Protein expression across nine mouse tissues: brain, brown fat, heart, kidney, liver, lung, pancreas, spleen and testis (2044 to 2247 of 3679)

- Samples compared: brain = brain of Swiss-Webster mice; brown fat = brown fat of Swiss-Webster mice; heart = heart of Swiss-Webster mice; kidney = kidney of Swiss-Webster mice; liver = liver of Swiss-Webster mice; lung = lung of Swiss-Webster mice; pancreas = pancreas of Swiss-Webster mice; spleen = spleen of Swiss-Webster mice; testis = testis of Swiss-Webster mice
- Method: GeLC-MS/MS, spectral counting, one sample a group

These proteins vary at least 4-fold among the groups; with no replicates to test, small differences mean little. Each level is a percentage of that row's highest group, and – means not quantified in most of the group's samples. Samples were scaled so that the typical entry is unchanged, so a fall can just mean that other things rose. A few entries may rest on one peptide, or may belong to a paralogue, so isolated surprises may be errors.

gene_name	accession	protein_name	brain	brown fat	heart	kidney	liver	lung	pancreas	spleen	testis
Mrrf	Q9D6S7	Ribosome-recycling factor, mitochondrial	14	11	100	33	30	6	–	–	3
Bag3	Q9JLV1	BAG family molecular chaperone regulator 3	–	11	100	–	44	28	31	–	3
Rbp4	Q00724	Retinol-binding protein 4	4	40	36	65	100	41	10	26	25
Acbd5	Q5XG73	Acyl-CoA-binding domain-containing protein 5	–	–	–	10	100	3	–	–	32
Nsbp1	IPI00311626	Nucleosome-binding protein 1	7	80	–	46	100	53	10	37	16
Ddc	O88533	Aromatic-L-amino-acid decarboxylase	43	–	9	39	100	–	5	–	–
Pbld	IPI00120864	Phenazine biosynthesis-like domain-containing protein 1	–	6	–	85	100	–	10	–	–
Pex1	Q5BL07	Peroxisomal ATPase PEX1	7	23	23	33	100	6	–	3	25
Reep6	Q9JM62	Receptor expression-enhancing protein 6	–	11	–	13	100	16	52	–	16
2210023G05Rik	IPI00320204	Putative uncharacterized protein	–	6	–	3	100	25	36	94	22
Ggcx	Q9QYC7	Vitamin K-dependent gamma-carboxylase	–	–	–	–	100	6	–	–	–
Pak2	Q8CIN4	Serine/threonine-protein kinase PAK 2	71	91	77	33	11	100	52	100	50
Tmem43	Q9DBS1	Transmembrane protein 43	–	11	18	10	11	100	21	37	28
Slc9a3r2	IPI00308063	Na(+)/H(+) exchange regulatory cofactor NHE-RF2	–	–	9	33	–	100	5	–	–
Esam	Q925F2	Endothelial cell-selective adhesion molecule	–	17	32	7	–	100	–	11	–
Adcy9	P51830	Adenylate cyclase type 9	100	17	14	–	7	28	10	–	3
Cadm3	Q99N28	Cell adhesion molecule 3	100	–	–	–	4	–	–	–	–
Klc1	O88447	Kinesin light chain 1	100	11	46	26	–	94	15	40	22
Gabbr1	Q9WV18	Gamma-aminobutyric acid type B receptor subunit 1	100	6	–	7	4	3	5	3	–
Epn1	Q80VP1	Epsin-1	100	28	14	7	41	41	15	29	22
Grb2	Q60631	Growth factor receptor-bound protein 2	100	40	64	30	52	75	10	80	25
2010300C02Rik	IPI00454053	2010300C02Rik protein	100	–	–	–	–	–	10	–	–
Capza1	P47753	F-actin-capping protein subunit alpha-1	43	29	14	46	52	60	36	100	60
Arhgap17	Q3UIA2	Rho GTPase-activating protein 17	–	6	9	10	–	25	31	100	29
Tbc1d1	Q60949	TBC1 domain family member 1	7	–	9	26	–	63	10	100	92
Hmox1	P14901	Heme oxygenase 1	–	–	–	3	19	13	–	100	6
Lmnb1	P14733	Lamin-B1	–	11	–	16	–	50	–	100	41
Nbeal2	Q6ZQA0	Neurobeachin-like protein 2	4	11	5	62	30	38	10	100	–
Hspa1l	P16627	Heat shock 70 kDa protein 1-like	29	17	14	100	30	35	16	12	32
Cyp51	IPI00458711	Lanosterol 14-alpha demethylase	15	12	9	100	98	–	10	3	67
Echdc2	Q3TLP5	Enoyl-CoA hydratase domain-containing protein 2, mitochondrial	4	17	74	100	83	19	16	–	6
Aldh16a1	Q571I9	Aldehyde dehydrogenase family 16 member A1	4	35	28	100	53	35	16	55	42
Gm9026	IPI00134097	hypothetical protein	7	23	23	20	49	32	100	23	13
Dhx30	Q99PU8	ATP-dependent RNA helicase DHX30	15	87	46	27	23	48	100	32	61
Mcfd2	Q8K5B2	Multiple coagulation factor deficiency protein 2 homolog	4	6	9	13	72	22	100	–	13
Ankhd1	IPI00462476	multiple ankyrin repeats, single KH-domain homolog	–	–	9	–	4	6	100	9	42
Appl2	Q8K3G9	DCC-interacting protein 13-beta	25	–	5	13	–	13	100	–	19
Sec13	Q9D1M0	Protein SEC13 homolog	44	23	56	67	87	45	100	44	35
Ddx5	Q61656	Probable ATP-dependent RNA helicase DDX5	11	46	28	30	45	80	100	99	87
Cc2d1b	Q8BRN9	Coiled-coil and C2 domain-containing protein 1B	25	23	46	17	30	64	100	47	48
Tbc1d15	Q9CXF4	TBC1 domain family member 15	25	23	23	20	34	32	100	70	68
LOC100043646	IPI00115817	hypothetical protein	4	6	5	3	30	13	100	20	13
Gorasp2	Q99JX3	Golgi reassembly-stacking protein 2	44	29	23	37	45	42	100	47	55
Gnai1	B2RSH2	Guanine nucleotide-binding protein G(i) subunit alpha-1	76	23	–	33	–	22	100	–	13
Trim25	Q61510	E3 ubiquitin/ISG15 ligase TRIM25	–	–	–	17	19	48	100	32	3
Reg3b	P35230	Regenerating islet-derived protein 3-beta	–	–	–	60	4	3	100	3	–
Aarsd1	Q3THG9	Alanyl-tRNA editing protein Aarsd1	22	29	5	70	23	13	100	52	52
Atp1b3	P97370	Sodium/potassium-transporting ATPase subunit beta-3	25	41	19	10	4	48	100	41	29
Adss	IPI00135969	Adenylosuccinate synthetase isozyme 2	76	46	5	74	30	61	100	87	87
Snx27	Q3UHD6	Sorting nexin-27	62	17	–	27	11	22	–	23	100
Psip1	Q99JF8	PC4 and SFRS1-interacting protein	18	–	–	20	8	10	11	17	100
Faf2	Q3TDN2	FAS-associated factor 2	22	23	9	23	34	35	16	41	100
Gm10259	IPI00124973	Importin subunit alpha-2	–	6	19	3	8	13	5	84	100
Fads2	Q9Z0R9	Acyl-CoA 6-desaturase	4	–	–	–	64	–	21	3	100
Zfyve26	Q5DU37	Zinc finger FYVE domain-containing protein 26	11	17	–	–	15	10	–	15	100
Dnaja1	P63037	DnaJ homolog subfamily A member 1	51	52	23	60	61	42	74	93	100
Palld	Q9ET54	Palladin	–	12	5	3	11	100	–	50	3
Pxn	Q8VI36	Paxillin	–	65	38	24	15	100	5	26	16
Tgfb1i1	Q62219	Transforming growth factor beta-1-induced transcript 1 protein	–	–	9	–	–	100	–	35	7
LOC100048600	IPI00117731	ELKS/RAB6-interacting/CAST family member 1	37	35	94	61	42	100	27	21	26
Ubap2l	Q80X50	Ubiquitin-associated protein 2-like	92	23	38	3	31	100	69	100	59
Sf1	Q64213	Splicing factor 1	37	6	19	20	15	48	37	100	75
Pold1	P52431	DNA polymerase delta catalytic subunit	–	–	9	14	8	16	43	100	88
IPI00131193	IPI00131193	Cytochrome c oxidase subunit 3	4	100	71	34	23	19	32	6	7
Mrpl13	Q9D1P0	Large ribosomal subunit protein uL13m	30	100	61	71	65	–	5	53	29
Dnaja3	Q99M87	DnaJ homolog subfamily A member 3, mitochondrial	4	100	33	41	23	–	27	6	7
Serpina1b	P22599	Alpha-1-antitrypsin 1-2	15	100	61	37	27	78	53	29	49
Ermp1	Q3UVK0	Endoplasmic reticulum metallopeptidase 1	7	100	–	47	65	13	–	62	36
BC002163	IPI00117300	NADH dehydrogenase [ubiquinone] iron-sulfur protein 5	26	100	94	58	38	13	43	3	33
Tomm22	Q9CPQ3	Mitochondrial import receptor subunit TOM22 homolog	26	100	89	34	61	29	21	38	59
D2hgdh	Q8CIM3	D-2-hydroxyglutarate dehydrogenase, mitochondrial	–	100	47	30	12	–	–	9	–
Atp5d	IPI00453777	ATP synthase subunit delta, mitochondrial	41	47	76	54	100	29	27	18	39
Ugt1a2	P70691	UDP-glucuronosyltransferase 1-2	4	6	–	78	100	6	–	–	13
Gstt3	Q99L20	Glutathione S-transferase theta-3	–	18	28	82	100	68	43	6	59
Scpep1	Q920A5	Retinoid-inducible serine carboxypeptidase	4	30	9	99	100	36	32	74	26
Mocs1	Q5RKZ7	Molybdenum cofactor biosynthesis protein 1	–	24	5	7	100	16	–	12	3
Thy1	P01831	Thy-1 membrane glycoprotein	100	24	19	3	–	3	21	21	–
Gna13	P27601	Guanine nucleotide-binding protein subunit alpha-13	100	24	24	48	19	49	11	41	23
Impact	O55091	Protein IMPACT	100	–	–	–	–	–	–	9	7
Scamp5	Q9JKD3	Secretory carrier-associated membrane protein 5	100	–	–	3	4	–	–	–	–
Cdc42bpa	Q3UU96	Serine/threonine-protein kinase MRCK alpha	100	–	5	10	–	6	–	9	–
Cep170	Q6A065	Centrosomal protein of 170 kDa	100	–	9	–	–	3	–	6	30
Ephb2	P54763	Ephrin type-B receptor 2	100	–	9	7	–	–	–	3	–
Kif2a	P28740	Kinesin-like protein KIF2A	100	–	–	3	–	3	–	15	30
Atp6v0c-ps2	IPI00138378	V-type proton ATPase 16 kDa proteolipid subunit	100	–	5	34	12	6	–	–	–
Mpp2	Q9WV34	MAGUK p55 subfamily member 2	100	–	5	3	12	26	5	3	3
Dlg4	Q62108	Disks large homolog 4	100	12	–	–	4	3	5	3	–
Epm2aip1	Q8VEH5	EPM2A-interacting protein 1	100	12	28	14	19	23	27	15	10
Cops3	O88543	COP9 signalosome complex subunit 3	100	24	61	65	62	45	64	38	62
Slc12a4	Q9JIS8	Solute carrier family 12 member 4	26	6	100	27	16	92	–	21	7
Eml1	Q05BC3	Echinoderm microtubule-associated protein-like 1	75	–	100	3	–	72	11	3	–
Apoa1bp	IPI00170307	Apolipoprotein A-I-binding protein	86	95	100	45	50	43	32	12	40
L2hgdh	Q91YP0	L-2-hydroxyglutarate dehydrogenase, mitochondrial	19	54	43	100	16	–	38	6	60
Hook3	Q8BUK6	Protein Hook homolog 3	86	48	48	100	35	79	–	45	20
Scrn2	Q8VCA8	Secernin-2	4	6	24	100	62	16	71	18	83
As3mt	Q91WU5	Arsenite methyltransferase	4	12	53	100	59	40	5	21	33
A230067G21Rik	IPI00756343	250 kDa substrate of Akt	–	66	34	–	8	33	16	6	100
Cdkn2aip	Q8BI72	CDKN2A-interacting protein	23	–	–	24	16	10	11	36	100
Ddx42	Q810A7	ATP-dependent RNA helicase DDX42	26	24	38	35	39	50	33	63	100
Nek1	P51954	Serine/threonine-protein kinase Nek1	–	6	–	–	4	–	–	–	100
Api5	O35841	Apoptosis inhibitor 5	41	18	19	48	16	53	22	90	100
Gtpbp1	O08582	GTP-binding protein 1	38	6	15	38	8	43	49	100	37
Clint1	Q99KN9	Clathrin interactor 1	34	24	34	87	28	57	82	100	34
Unc84b	IPI00460291	Putative uncharacterized protein	–	–	–	–	–	37	–	100	10
Epb4.2	IPI00421166	Erythrocyte membrane protein band 4.2	–	24	5	3	4	73	–	100	–
Ncapd3	Q6ZQK0	Condensin-2 complex subunit D3	–	6	–	–	–	3	5	100	13
Rrm2	P11157	Ribonucleoside-diphosphate reductase subunit M2	4	–	–	3	–	–	–	100	3
Smarca4	Q3TKT4	SWI/SNF-related matrix-associated actin-dependent regulator of chromatin subfamily A member 4	42	24	10	84	–	10	77	100	67
Spon1	Q8VCC9	Spondin-1	15	6	–	–	–	100	–	–	–
E430025E21Rik	IPI00262980	Strumpellin	61	18	10	56	63	100	49	24	13
Hpgd	Q8VCC1	15-hydroxyprostaglandin dehydrogenase [NAD(+)]	–	–	–	3	79	100	–	12	7
Rps6ka1	P18653	Ribosomal protein S6 kinase alpha-1	80	24	19	49	20	100	11	79	34
Gfpt2	Q9Z2Z9	Glutamine--fructose-6-phosphate aminotransferase [isomerizing] 2	19	12	10	28	16	13	100	21	54
Gm10213	IPI00115902	60S ribosomal protein L35a	12	6	10	11	20	10	100	31	14
Hbs1l	Q69ZS7	HBS1-like protein	4	6	5	–	12	10	100	6	17
Gm5192	IPI00122598	similar to ribosomal protein L10a	19	37	20	35	40	27	100	31	24
Krt20	Q9D312	Keratin, type I cytoskeletal 20	42	49	44	25	44	17	100	6	24
Gm15501	IPI00466820	40S ribosomal protein S8	12	18	29	25	44	30	100	43	24
Fndc3b	Q6NWW9	Fibronectin type III domain-containing protein 3B	–	12	5	4	4	20	100	–	–
Ufc1	Q9CR09	Ubiquitin-fold modifier-conjugating enzyme 1	50	43	15	25	80	44	100	49	34
LOC633677	IPI00673707	Glutamyl-prolyl-tRNA synthetase	12	12	39	14	20	30	100	21	37
Pitpnb	P53811	Phosphatidylinositol transfer protein beta isoform	69	25	49	49	96	57	100	68	7
Cttn	Q60598	Src substrate cortactin	100	12	10	42	20	78	33	–	68
Twf2	Q9Z0P5	Twinfilin-2	100	12	49	14	8	64	6	83	41
Vps53	Q8CCB4	Vacuolar protein sorting-associated protein 53 homolog	100	37	–	32	12	61	17	31	58
Sept4	IPI00123219	Septin-4	100	12	10	7	–	78	–	25	3
Coro1c	Q9WUM4	Coronin-1C	100	31	10	53	16	51	22	68	41
2310057J16Rik	IPI00225761	Uncharacterized protein KIAA1543	100	–	–	14	8	3	39	–	17
Ccdc132	IPI00621085	Coiled-coil domain-containing protein 132	100	18	25	25	20	24	17	25	48
Plcl2	Q8K394	Inactive phospholipase C-like protein 2	100	6	10	–	12	–	28	46	–
Csmd1	Q923L3	CUB and sushi domain-containing protein 1	100	6	–	–	–	–	–	–	–
Ppm1a	P49443	Protein phosphatase 1A	100	49	74	46	48	24	33	43	37
Prpsap2	Q8R574	Phosphoribosyl pyrophosphate synthase-associated protein 2	100	6	15	49	16	7	39	71	58
Raph1	IPI00757696	similar to RAPH1 protein	100	–	44	–	12	40	11	–	7
Abhd6	Q8R2Y0	Monoacylglycerol lipase ABHD6	100	–	20	11	48	3	17	6	61
Ehbp1	Q69ZW3	EH domain-binding protein 1	100	–	44	–	–	17	6	–	24
Nt5dc3	Q3UHB1	5'-nucleotidase domain-containing protein 3	100	–	54	–	–	–	–	–	3
Ppp2r5d	IPI00380331	Protein phosphatase 2, regulatory subunit B (B56), delta isoform, isoform CRA_a	100	25	29	14	4	51	–	28	10
Slc6a11	P31650	Sodium- and chloride-dependent GABA transporter 3	100	–	–	7	–	–	–	–	–
Klc2	O88448	Kinesin light chain 2	100	18	10	14	–	10	6	9	58
Acsl3	Q9CZW4	Fatty acid CoA ligase Acsl3	100	25	–	18	8	13	–	6	78
Cops5	O35864	COP9 signalosome complex subunit 5	100	25	98	60	44	57	33	40	89
Fhit	O89106	Bis(5'-adenosyl)-triphosphatase	38	18	–	67	100	–	6	–	10
Hsd17b6	Q9R092	17-beta-hydroxysteroid dehydrogenase type 6	4	–	–	11	100	–	–	–	–
Gclm	O09172	Glutamate--cysteine ligase regulatory subunit	42	6	15	74	100	40	11	28	24
Nme3	Q9WV85	Nucleoside diphosphate kinase 3	85	37	25	67	100	51	33	15	20
Gstt2	Q61133	Glutathione S-transferase theta-2	–	68	10	100	73	38	90	16	24
9030617O03Rik	IPI00308195	UPF0317 protein C14orf159 homolog, mitochondrial	4	93	79	100	57	7	–	6	–
Reg3g	O09049	Regenerating islet-derived protein 3-gamma	–	–	–	100	–	3	84	–	3
Tceb2	IPI00131224	Transcription elongation factor B polypeptide 2	97	37	55	57	24	58	79	25	100
Cops6	O88545	COP9 signalosome complex subunit 6	78	25	60	46	40	68	39	59	100
Prmt7	Q922X9	Protein arginine N-methyltransferase 7	–	–	–	4	–	–	–	16	100
Tmf1	B9EKI3	TATA element modulatory factor	8	6	10	–	8	10	11	16	100
Cct6b	Q61390	T-complex protein 1 subunit zeta-2	–	6	–	–	–	–	–	–	100
Rcn2	Q8BP92	Reticulocalbin-2	4	–	–	–	–	17	–	16	100
Cops2	P61202	COP9 signalosome complex subunit 2	58	50	35	32	16	34	56	90	100
Zmym2	Q9CU65	Zinc finger MYM-type protein 2	4	–	–	–	–	–	–	16	100
Cul4a	Q3TCH7	Cullin-4A	23	50	84	39	57	44	34	65	100
Ptpn1	P35821	Tyrosine-protein phosphatase non-receptor type 1	12	6	10	4	4	38	–	100	45
Saps1	IPI00380742	Serine/threonine-protein phosphatase 6 regulatory subunit 1	23	44	70	18	77	51	23	100	55
Rad50	P70388	DNA repair protein RAD50	4	25	20	47	8	10	40	100	73
Gm5457	IPI00121419	hypothetical protein	39	100	65	43	45	3	28	3	21
Spg7	Q3ULF4	Mitochondrial inner membrane m-AAA protease component paraplegin	4	100	25	43	8	–	–	3	24
Col1a1	P11087	Collagen alpha-1(I) chain	–	100	50	25	8	52	17	13	21
Nfu1	Q9QZ23	NFU1 iron-sulfur cluster scaffold homolog, mitochondrial	43	100	60	25	29	7	6	16	24
1810035L17Rik	IPI00318935	SRA stem-loop-interacting RNA-binding protein, mitochondrial	20	100	80	36	49	–	6	–	35
Flad1	Q8R123	FAD synthase	27	100	60	14	24	7	–	28	38
Sdr39u1	Q5M8N4	Epimerase family protein SDR39U1	71	100	75	43	20	10	23	19	49
Dhodh	O35435	Dihydroorotate dehydrogenase (quinone), mitochondrial	24	100	45	54	20	3	–	25	21
4930402E16Rik	IPI00453792	Pyruvate dehydrogenase phosphatase regulatory subunit, mitochondrial	55	100	70	32	–	27	–	19	87
LOC677317	IPI00670735	hypothetical protein isoform 4	8	100	30	43	37	10	–	–	56
Scarb2	O35114	Lysosome membrane protein 2	31	100	45	36	49	79	11	50	17
Mrpl37	Q921S7	Large ribosomal subunit protein mL37	16	69	100	54	8	–	23	34	3
Fbn1	Q61554	Fibrillin-1	–	38	100	–	–	45	96	–	7
D16H22S680E	IPI00108937	Ser/Thr-rich protein T10 in DGCR region	39	–	100	54	20	3	–	19	3
Supv3l1	Q80YD1	ATP-dependent RNA helicase SUPV3L1, mitochondrial	27	63	100	40	24	10	–	22	38
Adipoq	Q60994	Adiponectin	–	75	100	–	–	14	–	–	–
Ecsit	Q9QZH6	Evolutionarily conserved signaling intermediate in Toll pathway, mitochondrial	–	69	100	29	8	–	–	9	7
Srd5a2l2	IPI00307969	Steroid 5-alpha-reductase 2-like 2 protein	–	–	100	4	–	–	–	–	–
LOC100044135	IPI00330933	APAF1-interacting protein	55	63	100	40	37	69	6	38	38
Trim55	G3X8Y1	Tripartite motif-containing 55	–	–	100	4	–	–	–	–	–
Dguok	Q9QX60	Deoxyguanosine kinase, mitochondrial	59	63	100	43	49	65	11	31	35
Prkag1	O54950	5'-AMP-activated protein kinase subunit gamma-1	8	31	100	18	20	41	6	34	3
Lamp1	P11438	Lysosome-associated membrane glycoprotein 1	12	44	75	72	49	100	51	44	49
Mapk3	Q63844	Mitogen-activated protein kinase 3	94	13	25	14	16	100	28	50	77
Eng	Q63961	Endoglin	–	–	60	58	8	100	6	35	3
Ptgs1	P22437	Prostaglandin G/H synthase 1	–	–	–	33	25	100	–	57	–
Ndrg3	Q9QYF9	Protein NDRG3	100	26	–	29	–	11	12	29	50
Rhob	P62746	Rho-related GTP-binding protein RhoB	100	13	15	4	4	25	–	6	21
Cpe	Q00493	Carboxypeptidase E	100	–	10	–	–	–	–	–	–
Exoc5	Q3TPX4	Exocyst complex component 5	100	19	–	26	–	60	6	38	57
IPI00894941	IPI00894941	F-box only protein 2	100	–	–	4	–	–	–	–	–
Adap1	IPI00225993	Centaurin, alpha 1, isoform CRA_b	100	6	–	–	–	–	–	3	–
Abca2	P41234	ATP-binding cassette sub-family A member 2	100	13	–	7	–	4	–	–	14
Fam49a	IPI00222044	Protein FAM49A	100	13	–	4	–	63	–	64	4
Ubr3	Q5U430	E3 ubiquitin-protein ligase UBR3	100	–	77	48	–	18	98	22	50
Ppme1	Q8BVQ5	Protein phosphatase methylesterase 1	100	6	20	26	17	28	35	22	92
Vamp3	P63024	Vesicle-associated membrane protein 3	100	45	41	29	21	53	46	16	74
Prkacb	P68181	cAMP-dependent protein kinase catalytic subunit beta	100	26	15	18	12	25	23	38	4
Rap2b	P61226	Ras-related protein Rap-2b	100	6	10	22	25	46	12	54	25
Sh3gl1	Q62419	Endophilin-A2	100	6	20	18	–	25	17	26	64
Ehd3	Q9QXY6	EH domain-containing protein 3	76	26	36	59	100	60	–	42	25
Ugt2b36	IPI00127223		–	–	–	–	100	–	–	–	4
Snap23	O09044	Synaptosomal-associated protein 23	40	26	56	96	100	56	35	19	14